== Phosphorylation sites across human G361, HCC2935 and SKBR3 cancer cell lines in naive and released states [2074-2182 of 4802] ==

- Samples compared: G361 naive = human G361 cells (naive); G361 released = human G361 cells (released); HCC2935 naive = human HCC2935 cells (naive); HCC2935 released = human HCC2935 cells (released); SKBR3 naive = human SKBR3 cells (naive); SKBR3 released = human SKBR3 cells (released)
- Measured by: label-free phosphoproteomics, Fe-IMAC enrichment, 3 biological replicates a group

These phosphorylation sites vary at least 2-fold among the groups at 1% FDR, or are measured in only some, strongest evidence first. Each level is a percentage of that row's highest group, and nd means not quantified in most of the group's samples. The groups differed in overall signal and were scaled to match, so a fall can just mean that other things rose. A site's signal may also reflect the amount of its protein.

- CAMKK2 S495, Calcium/calmodulin-dependent protein kinase kinase 2 [Q96RR4] [G361 naive = nd, G361 released = 24, HCC2935 naive = nd, HCC2935 released = nd, SKBR3 naive = 99, SKBR3 released = 100]
- DENND4C S1184, DENN domain-containing protein 4C [Q5VZ89] [G361 naive = 33, G361 released = 25, HCC2935 naive = 76, HCC2935 released = 100, SKBR3 naive = nd, SKBR3 released = nd]
- PHACTR4 T547, Phosphatase and actin regulator 4 [Q8IZ21] [G361 naive = 29, G361 released = 30, HCC2935 naive = 39, HCC2935 released = 51, SKBR3 naive = 100, SKBR3 released = 70]
- AGAP3 T324, Arf-GAP with GTPase, ANK repeat and PH domain-containing protein 3 [Q96P47] [G361 naive = 98, G361 released = 100, HCC2935 naive = 47, HCC2935 released = 25, SKBR3 naive = nd, SKBR3 released = nd]
- GPATCH8 S1014, G patch domain-containing protein 8 [Q9UKJ3] [G361 naive = 49, G361 released = 100, HCC2935 naive = 60, HCC2935 released = 63, SKBR3 naive = 41, SKBR3 released = 26]
- MAP4 S797, Microtubule-associated protein 4 [P27816] [G361 naive = 74, G361 released = 100, HCC2935 naive = nd, HCC2935 released = 23, SKBR3 naive = nd, SKBR3 released = 26]
- PRKAR2A S78, cAMP-dependent protein kinase type II-alpha regulatory subunit [P13861] [G361 naive = 69, G361 released = 76, HCC2935 naive = 12, HCC2935 released = 20, SKBR3 naive = 100, SKBR3 released = 85]
- CEP131 S78, Centrosomal protein of 131 kDa [Q9UPN4] [G361 naive = 23, G361 released = 31, HCC2935 naive = 100, HCC2935 released = 91, SKBR3 naive = 49, SKBR3 released = 54]
- MAVS S152, Mitochondrial antiviral-signaling protein [Q7Z434] [G361 naive = nd, G361 released = 15, HCC2935 naive = 16, HCC2935 released = 15, SKBR3 naive = 100, SKBR3 released = 61]
- EIF4ENIF1 T769, Eukaryotic translation initiation factor 4E transporter [Q9NRA8] [G361 naive = 24, G361 released = 24, HCC2935 naive = 100, HCC2935 released = nd, SKBR3 naive = 29, SKBR3 released = 38]
- TNS3 S776, Tensin-3 [Q68CZ2] [G361 naive = nd, G361 released = 15, HCC2935 naive = 100, HCC2935 released = 80, SKBR3 naive = 53, SKBR3 released = 52]
- EI24 S47, Etoposide-induced protein 2.4 homolog [O14681] [G361 naive = 97, G361 released = 100, HCC2935 naive = nd, HCC2935 released = 38, SKBR3 naive = nd, SKBR3 released = 22]
- TRIM3 S7, Tripartite motif-containing protein 3 [O75382] [G361 naive = 40, G361 released = 44, HCC2935 naive = 31, HCC2935 released = 50, SKBR3 naive = 72, SKBR3 released = 100]
- LRP1 S4523, Prolow-density lipoprotein receptor-related protein 1 [Q07954] [G361 naive = 89, G361 released = 100, HCC2935 naive = 15, HCC2935 released = 49, SKBR3 naive = nd, SKBR3 released = nd]
- PTPN13 S2032, Tyrosine-protein phosphatase non-receptor type 13 [Q12923] [G361 naive = 100, G361 released = 76, HCC2935 naive = 53, HCC2935 released = 69, SKBR3 naive = 33, SKBR3 released = 27]
- EPS8 T223, Epidermal growth factor receptor kinase substrate 8 [Q12929] [G361 naive = 19, G361 released = 26, HCC2935 naive = 100, HCC2935 released = 73, SKBR3 naive = nd, SKBR3 released = nd]
- SRRM2 S1329, Serine/arginine repetitive matrix protein 2 [Q9UQ35] [G361 naive = 83, G361 released = 100, HCC2935 naive = 42, HCC2935 released = 42, SKBR3 naive = 22, SKBR3 released = 41]
- HID1 T584, Protein HID1 [Q8IV36] [G361 naive = nd, G361 released = nd, HCC2935 naive = 25, HCC2935 released = nd, SKBR3 naive = 100, SKBR3 released = 91]
- SIPA1L3 S1135, Signal-induced proliferation-associated 1-like protein 3 [O60292] [G361 naive = nd, G361 released = nd, HCC2935 naive = 89, HCC2935 released = 100, SKBR3 naive = 28, SKBR3 released = nd]
- MAP1B S1438, Microtubule-associated protein 1B [P46821] [G361 naive = 22, G361 released = 21, HCC2935 naive = 100, HCC2935 released = 86, SKBR3 naive = nd, SKBR3 released = nd]
- FBRSL1 S141, Fibrosin-1-like protein [Q9HCM7] [G361 naive = 100, G361 released = 73, HCC2935 naive = 25, HCC2935 released = 25, SKBR3 naive = nd, SKBR3 released = 40]
- STX6 S2, Syntaxin-6 [O43752] [G361 naive = nd, G361 released = nd, HCC2935 naive = nd, HCC2935 released = 15, SKBR3 naive = 83, SKBR3 released = 100]
- RBMX S88, RNA-binding motif protein, X chromosome [P38159] [G361 naive = 100, G361 released = 85, HCC2935 naive = 32, HCC2935 released = 36, SKBR3 naive = 36, SKBR3 released = 25]
- GIPC1 S232, PDZ domain-containing protein GIPC1 [O14908] [G361 naive = 26, G361 released = 27, HCC2935 naive = 65, HCC2935 released = 100, SKBR3 naive = nd, SKBR3 released = 49]
- NCAPH S87, Condensin complex subunit 2 [Q15003] [G361 naive = 27, G361 released = 24, HCC2935 naive = 100, HCC2935 released = 71, SKBR3 naive = 49, SKBR3 released = 51]
- PRRC2C S2105, Protein PRRC2C [Q9Y520] [G361 naive = 45, G361 released = 30, HCC2935 naive = 87, HCC2935 released = 100, SKBR3 naive = 87, SKBR3 released = 81]
- EEF2K S18, Eukaryotic elongation factor 2 kinase [O00418] [G361 naive = 86, G361 released = 100, HCC2935 naive = nd, HCC2935 released = 34, SKBR3 naive = 61, SKBR3 released = 40]
- ARHGAP12 S213, Rho GTPase-activating protein 12 [Q8IWW6] [G361 naive = 14, G361 released = 100, HCC2935 naive = nd, HCC2935 released = nd, SKBR3 naive = 8, SKBR3 released = 7]
- NUP214 S940, Nuclear pore complex protein Nup214 [P35658] [G361 naive = 100, G361 released = 85, HCC2935 naive = 60, HCC2935 released = 56, SKBR3 naive = 28, SKBR3 released = 40]
- PHF3 S283, PHD finger protein 3 [Q92576] [G361 naive = 100, G361 released = 89, HCC2935 naive = nd, HCC2935 released = 31, SKBR3 naive = 33, SKBR3 released = 33]
- FRY S1983, Protein furry homolog [Q5TBA9] [G361 naive = nd, G361 released = 59, HCC2935 naive = 78, HCC2935 released = 100, SKBR3 naive = 26, SKBR3 released = 26]
- ELF1 S163, ETS-related transcription factor Elf-1 [P32519] [G361 naive = 81, G361 released = 100, HCC2935 naive = 42, HCC2935 released = 37, SKBR3 naive = 20, SKBR3 released = nd]
- PML S403, Protein PML [P29590] [G361 naive = 71, G361 released = 81, HCC2935 naive = 64, HCC2935 released = 100, SKBR3 naive = 17, SKBR3 released = 18]
- EIF2B5 S544, Translation initiation factor eIF2B subunit epsilon [Q13144] [G361 naive = 45, G361 released = 47, HCC2935 naive = 36, HCC2935 released = 35, SKBR3 naive = 90, SKBR3 released = 100]
- TFRC S34, Transferrin receptor protein 1 [P02786] [G361 naive = nd, G361 released = nd, HCC2935 naive = 23, HCC2935 released = nd, SKBR3 naive = 100, SKBR3 released = 61]
- NAV2 T908, Neuron navigator 2 [Q8IVL1] [G361 naive = 85, G361 released = 100, HCC2935 naive = nd, HCC2935 released = 22, SKBR3 naive = nd, SKBR3 released = nd]
- SH3PXD2A T256, SH3 and PX domain-containing protein 2A [Q5TCZ1] [G361 naive = 83, G361 released = 100, HCC2935 naive = 26, HCC2935 released = nd, SKBR3 naive = nd, SKBR3 released = nd]
- SMARCA4 S1452, SWI/SNF-related matrix-associated actin-dependent regulator of chromatin subfamily A member 4 [P51532] [G361 naive = 86, G361 released = 75, HCC2935 naive = 47, HCC2935 released = 34, SKBR3 naive = 88, SKBR3 released = 100]
- PPFIBP1 S636, Liprin-beta-1 [Q86W92] [G361 naive = 24, G361 released = 22, HCC2935 naive = 79, HCC2935 released = 100, SKBR3 naive = nd, SKBR3 released = nd]
- PSME2 S10, Proteasome activator complex subunit 2 [Q9UL46] [G361 naive = nd, G361 released = 10, HCC2935 naive = 100, HCC2935 released = 72, SKBR3 naive = 22, SKBR3 released = nd]
- MLPH S552, Melanophilin [Q9BV36] [G361 naive = 26, G361 released = 34, HCC2935 naive = nd, HCC2935 released = nd, SKBR3 naive = 50, SKBR3 released = 100]
- SPECC1 S425, Cytospin-B [Q5M775] [G361 naive = 37, G361 released = 19, HCC2935 naive = nd, HCC2935 released = nd, SKBR3 naive = 100, SKBR3 released = nd]
- RB1CC1 S222, RB1-inducible coiled-coil protein 1 [Q8TDY2] [G361 naive = 100, G361 released = 95, HCC2935 naive = nd, HCC2935 released = 21, SKBR3 naive = 31, SKBR3 released = nd]
- TCOF1 S156, Treacle protein [Q13428] [G361 naive = 32, G361 released = 33, HCC2935 naive = 37, HCC2935 released = 31, SKBR3 naive = 89, SKBR3 released = 100]
- CENPA S19, Histone H3-like centromeric protein A [P49450] [G361 naive = 62, G361 released = 84, HCC2935 naive = 100, HCC2935 released = 97, SKBR3 naive = 30, SKBR3 released = 33]
- TRIM3 S437, Tripartite motif-containing protein 3 [O75382] [G361 naive = 54, G361 released = 54, HCC2935 naive = 28, HCC2935 released = 41, SKBR3 naive = nd, SKBR3 released = 100]
- CCDC86 T3, Coiled-coil domain-containing protein 86 [Q9H6F5] [G361 naive = 30, G361 released = 31, HCC2935 naive = 56, HCC2935 released = 50, SKBR3 naive = 77, SKBR3 released = 100]
- GMPS S332, GMP synthase [glutamine-hydrolyzing] [P49915] [G361 naive = 100, G361 released = 84, HCC2935 naive = 32, HCC2935 released = 29, SKBR3 naive = 38, SKBR3 released = 45]
- PHLDB1 S578, Pleckstrin homology-like domain family B member 1 [Q86UU1] [G361 naive = 84, G361 released = nd, HCC2935 naive = 100, HCC2935 released = 79, SKBR3 naive = 37, SKBR3 released = 18]
- DIDO1 S1040, Death-inducer obliterator 1 [Q9BTC0] [G361 naive = 100, G361 released = 91, HCC2935 naive = 42, HCC2935 released = 41, SKBR3 naive = 37, SKBR3 released = 34]
- GORASP2 T222, Golgi reassembly-stacking protein 2 [Q9H8Y8] [G361 naive = 16, G361 released = 16, HCC2935 naive = 100, HCC2935 released = 50, SKBR3 naive = 42, SKBR3 released = 58]
- NSRP1 S33, Nuclear speckle splicing regulatory protein 1 [Q9H0G5] [G361 naive = nd, G361 released = nd, HCC2935 naive = nd, HCC2935 released = 9, SKBR3 naive = 71, SKBR3 released = 100]
- PDLIM5 S360, PDZ and LIM domain protein 5 [Q96HC4] [G361 naive = nd, G361 released = 20, HCC2935 naive = nd, HCC2935 released = 100, SKBR3 naive = 63, SKBR3 released = 55]
- PIK3C2A S338, Phosphatidylinositol 4-phosphate 3-kinase C2 domain-containing subunit alpha [O00443] [G361 naive = 90, G361 released = 100, HCC2935 naive = 30, HCC2935 released = nd, SKBR3 naive = 45, SKBR3 released = 45]
- CDC42BPB S1690, Serine/threonine-protein kinase MRCK beta [Q9Y5S2] [G361 naive = 34, G361 released = 33, HCC2935 naive = 100, HCC2935 released = 75, SKBR3 naive = 30, SKBR3 released = 25]
- EIF4A3 S12, Eukaryotic initiation factor 4A-III [P38919] [G361 naive = 28, G361 released = 30, HCC2935 naive = 66, HCC2935 released = 56, SKBR3 naive = 81, SKBR3 released = 100]
- LCP1 S257, Plastin-2 [P13796] [G361 naive = nd, G361 released = nd, HCC2935 naive = 89, HCC2935 released = 100, SKBR3 naive = 45, SKBR3 released = 34]
- LMNA S392, Prelamin-A/C [P02545] [G361 naive = 100, G361 released = 93, HCC2935 naive = 38, HCC2935 released = 40, SKBR3 naive = 39, SKBR3 released = 42]
- FGD6 S62, FYVE, RhoGEF and PH domain-containing protein 6 [Q6ZV73] [G361 naive = nd, G361 released = nd, HCC2935 naive = 100, HCC2935 released = 69, SKBR3 naive = 23, SKBR3 released = 30]
- FAM110A S252, Protein FAM110A [Q9BQ89] [G361 naive = nd, G361 released = nd, HCC2935 naive = nd, HCC2935 released = 21, SKBR3 naive = 88, SKBR3 released = 100]
- EPB41L1 S564, Band 4.1-like protein 1 [Q9H4G0] [G361 naive = nd, G361 released = nd, HCC2935 naive = nd, HCC2935 released = 100, SKBR3 naive = 16, SKBR3 released = 29]
- AAK1 S623, AP2-associated protein kinase 1 [Q2M2I8] [G361 naive = 68, G361 released = 62, HCC2935 naive = 92, HCC2935 released = 100, SKBR3 naive = 34, SKBR3 released = 34]
- RAB11FIP1 S315, Rab11 family-interacting protein 1 [Q6WKZ4] [G361 naive = nd, G361 released = 17, HCC2935 naive = 100, HCC2935 released = nd, SKBR3 naive = 61, SKBR3 released = 99]
- RTN3 S30, Reticulon-3 [O95197] [G361 naive = 28, G361 released = 30, HCC2935 naive = nd, HCC2935 released = nd, SKBR3 naive = 84, SKBR3 released = 100]
- PPFIBP2 S387, Liprin-beta-2 [Q8ND30] [G361 naive = 42, G361 released = 33, HCC2935 naive = 78, HCC2935 released = 100, SKBR3 naive = 39, SKBR3 released = 42]
- CRYBG3 S636, Very large A-kinase anchor protein [Q68DQ2] [G361 naive = 48, G361 released = 38, HCC2935 naive = 100, HCC2935 released = nd, SKBR3 naive = 21, SKBR3 released = 25]
- TCOF1 T1270, Treacle protein [Q13428] [G361 naive = 29, G361 released = 22, HCC2935 naive = 61, HCC2935 released = 40, SKBR3 naive = 100, SKBR3 released = 95]
- MKI67 T2203, Proliferation marker protein Ki-67 [P46013] [G361 naive = 17, G361 released = 29, HCC2935 naive = 100, HCC2935 released = nd, SKBR3 naive = nd, SKBR3 released = nd]
- GPBP1L1 S49, Vasculin-like protein 1 [Q9HC44] [G361 naive = 47, G361 released = 43, HCC2935 naive = 29, HCC2935 released = 35, SKBR3 naive = 100, SKBR3 released = 95]
- RERE S1106 and/or S1113 and/or S1115, Arginine-glutamic acid dipeptide repeats protein [Q9P2R6] [G361 naive = 90, G361 released = 100, HCC2935 naive = nd, HCC2935 released = 15, SKBR3 naive = 74, SKBR3 released = 89]
- RB1 T826, Retinoblastoma-associated protein [P06400] [G361 naive = 28, G361 released = 35, HCC2935 naive = 100, HCC2935 released = 55, SKBR3 naive = 57, SKBR3 released = 63]
- C6orf132 T671, Uncharacterized protein C6orf132 [Q5T0Z8] [G361 naive = nd, G361 released = nd, HCC2935 naive = 100, HCC2935 released = 71, SKBR3 naive = 22, SKBR3 released = 21]
- MECP2 S80, Methyl-CpG-binding protein 2 [P51608] [G361 naive = 100, G361 released = 90, HCC2935 naive = nd, HCC2935 released = 69, SKBR3 naive = 30, SKBR3 released = 33]
- TRIM2 S10, Tripartite motif-containing protein 2 [Q9C040] [G361 naive = 28, G361 released = 28, HCC2935 naive = 82, HCC2935 released = 100, SKBR3 naive = nd, SKBR3 released = nd]
- ORC1 S311, Origin recognition complex subunit 1 [Q13415] [G361 naive = 100, G361 released = 97, HCC2935 naive = 33, HCC2935 released = 19, SKBR3 naive = 57, SKBR3 released = nd]
- TNIK S707, TRAF2 and NCK-interacting protein kinase [Q9UKE5] [G361 naive = 100, G361 released = nd, HCC2935 naive = nd, HCC2935 released = 28, SKBR3 naive = 20, SKBR3 released = 15]
- RPLP2/RPLP1 S105, Large ribosomal subunit protein P2 [P05387] [G361 naive = 44, G361 released = 29, HCC2935 naive = 56, HCC2935 released = 100, SKBR3 naive = 12, SKBR3 released = 39]
- NOP9 S7, Nucleolar protein 9 [Q86U38] [G361 naive = 21, G361 released = 30, HCC2935 naive = 48, HCC2935 released = 24, SKBR3 naive = 98, SKBR3 released = 100]
- ZMYND11 S444, Zinc finger MYND domain-containing protein 11 [Q15326] [G361 naive = nd, G361 released = 28, HCC2935 naive = 48, HCC2935 released = 58, SKBR3 naive = 100, SKBR3 released = 99]
- ERBB3 S686, Receptor tyrosine-protein kinase erbB-3 [P21860] [G361 naive = 41, G361 released = 38, HCC2935 naive = 44, HCC2935 released = 26, SKBR3 naive = 100, SKBR3 released = 72]
- IKZF2 S56, Zinc finger protein Helios [Q9UKS7] [G361 naive = nd, G361 released = nd, HCC2935 naive = 100, HCC2935 released = 37, SKBR3 naive = 16, SKBR3 released = 28]
- SLC33A1 S22, Acetyl-coenzyme A transporter 1 [O00400] [G361 naive = nd, G361 released = 31, HCC2935 naive = 14, HCC2935 released = nd, SKBR3 naive = 91, SKBR3 released = 100]
- HIRIP3 S227, HIRA-interacting protein 3 [Q9BW71] [G361 naive = 77, G361 released = 26, HCC2935 naive = 100, HCC2935 released = 56, SKBR3 naive = 31, SKBR3 released = 45]
- NADK S48, NAD kinase [O95544] [G361 naive = 100, G361 released = 83, HCC2935 naive = 20, HCC2935 released = 21, SKBR3 naive = 52, SKBR3 released = 46]
- ADNP S709, Activity-dependent neuroprotector homeobox protein [Q9H2P0] [G361 naive = 49, G361 released = 44, HCC2935 naive = 32, HCC2935 released = 19, SKBR3 naive = 68, SKBR3 released = 100]
- RRP1B S245, Ribosomal RNA processing protein 1 homolog B [Q14684] [G361 naive = 52, G361 released = 80, HCC2935 naive = 19, HCC2935 released = 27, SKBR3 naive = 63, SKBR3 released = 100]
- TMPO S66, Lamina-associated polypeptide 2, isoform alpha [P42166] [G361 naive = 31, G361 released = 32, HCC2935 naive = 36, HCC2935 released = 16, SKBR3 naive = 65, SKBR3 released = 100]
- LMNA S619, Prelamin-A/C [P02545] [G361 naive = 59, G361 released = 61, HCC2935 naive = 100, HCC2935 released = 85, SKBR3 naive = 25, SKBR3 released = nd]
- ZNF768 S90, Zinc finger protein 768 [Q9H5H4] [G361 naive = 100, G361 released = 68, HCC2935 naive = 34, HCC2935 released = 31, SKBR3 naive = 39, SKBR3 released = 39]
- RALGPS2 T361, Ras-specific guanine nucleotide-releasing factor RalGPS2 [Q86X27] [G361 naive = 96, G361 released = 100, HCC2935 naive = 31, HCC2935 released = 42, SKBR3 naive = 73, SKBR3 released = 96]
- RIN2 S366, Ras and Rab interactor 2 [Q8WYP3] [G361 naive = nd, G361 released = nd, HCC2935 naive = 17, HCC2935 released = 18, SKBR3 naive = 100, SKBR3 released = nd]
- DAB2IP S978, Disabled homolog 2-interacting protein [Q5VWQ8] [G361 naive = 27, G361 released = 25, HCC2935 naive = 76, HCC2935 released = 100, SKBR3 naive = 65, SKBR3 released = 73]
- MN1 T999, Transcriptional activator MN1 [Q10571] [G361 naive = nd, G361 released = nd, HCC2935 naive = 60, HCC2935 released = 100, SKBR3 naive = 30, SKBR3 released = 37]
- GTF3C1 S1868, General transcription factor 3C polypeptide 1 [Q12789] [G361 naive = 93, G361 released = 100, HCC2935 naive = 66, HCC2935 released = 57, SKBR3 naive = 29, SKBR3 released = 33]
- PHF8 T886, Histone lysine demethylase PHF8 [Q9UPP1] [G361 naive = 35, G361 released = 28, HCC2935 naive = 51, HCC2935 released = 57, SKBR3 naive = 78, SKBR3 released = 100]
- UTRN S295, Utrophin [P46939] [G361 naive = 79, G361 released = 72, HCC2935 naive = 98, HCC2935 released = 100, SKBR3 naive = 23, SKBR3 released = nd]
- LCP1 S5, Plastin-2 [P13796] [G361 naive = nd, G361 released = nd, HCC2935 naive = 72, HCC2935 released = 100, SKBR3 naive = 64, SKBR3 released = 32]
- NHSL1 S1388, NHS-like protein 1 [Q5SYE7] [G361 naive = 89, G361 released = 100, HCC2935 naive = 23, HCC2935 released = 10, SKBR3 naive = nd, SKBR3 released = 38]
- USP39 S82, Ubiquitin carboxyl-terminal hydrolase 39 [Q53GS9] [G361 naive = 97, G361 released = 100, HCC2935 naive = 68, HCC2935 released = 56, SKBR3 naive = 37, SKBR3 released = 37]
- DEK S51, Protein DEK [P35659] [G361 naive = 39, G361 released = 34, HCC2935 naive = 86, HCC2935 released = 71, SKBR3 naive = 100, SKBR3 released = 79]
- USP42 S1181, Ubiquitin carboxyl-terminal hydrolase 42 [Q9H9J4] [G361 naive = 100, G361 released = 87, HCC2935 naive = 34, HCC2935 released = nd, SKBR3 naive = 36, SKBR3 released = nd]
- STIM1 S660, Stromal interaction molecule 1 [Q13586] [G361 naive = nd, G361 released = 21, HCC2935 naive = 72, HCC2935 released = 100, SKBR3 naive = 32, SKBR3 released = 41]
- TNFRSF11A S580, Tumor necrosis factor receptor superfamily member 11A [Q9Y6Q6] [G361 naive = nd, G361 released = nd, HCC2935 naive = 100, HCC2935 released = 96, SKBR3 naive = 77, SKBR3 released = 26]
- METTL3 S43, N(6)-adenosine-methyltransferase catalytic subunit METTL3 [Q86U44] [G361 naive = 35, G361 released = 35, HCC2935 naive = 37, HCC2935 released = 33, SKBR3 naive = 100, SKBR3 released = 83]
- RBM14 S520, RNA-binding protein 14 [Q96PK6] [G361 naive = nd, G361 released = nd, HCC2935 naive = 83, HCC2935 released = 100, SKBR3 naive = 18, SKBR3 released = nd]
- CGN T34, Cingulin [Q9P2M7] [G361 naive = 19, G361 released = nd, HCC2935 naive = 100, HCC2935 released = 89, SKBR3 naive = nd, SKBR3 released = 36]
- MAP3K2 S344, Mitogen-activated protein kinase kinase kinase 2 [Q9Y2U5] [G361 naive = 21, G361 released = 23, HCC2935 naive = 100, HCC2935 released = 87, SKBR3 naive = 45, SKBR3 released = 39]
- WWC2 T1004, Protein WWC2 [Q6AWC2] [G361 naive = nd, G361 released = 19, HCC2935 naive = 18, HCC2935 released = 22, SKBR3 naive = 54, SKBR3 released = 100]
- PHLDB1 S404, Pleckstrin homology-like domain family B member 1 [Q86UU1] [G361 naive = nd, G361 released = 86, HCC2935 naive = 73, HCC2935 released = 100, SKBR3 naive = nd, SKBR3 released = 16]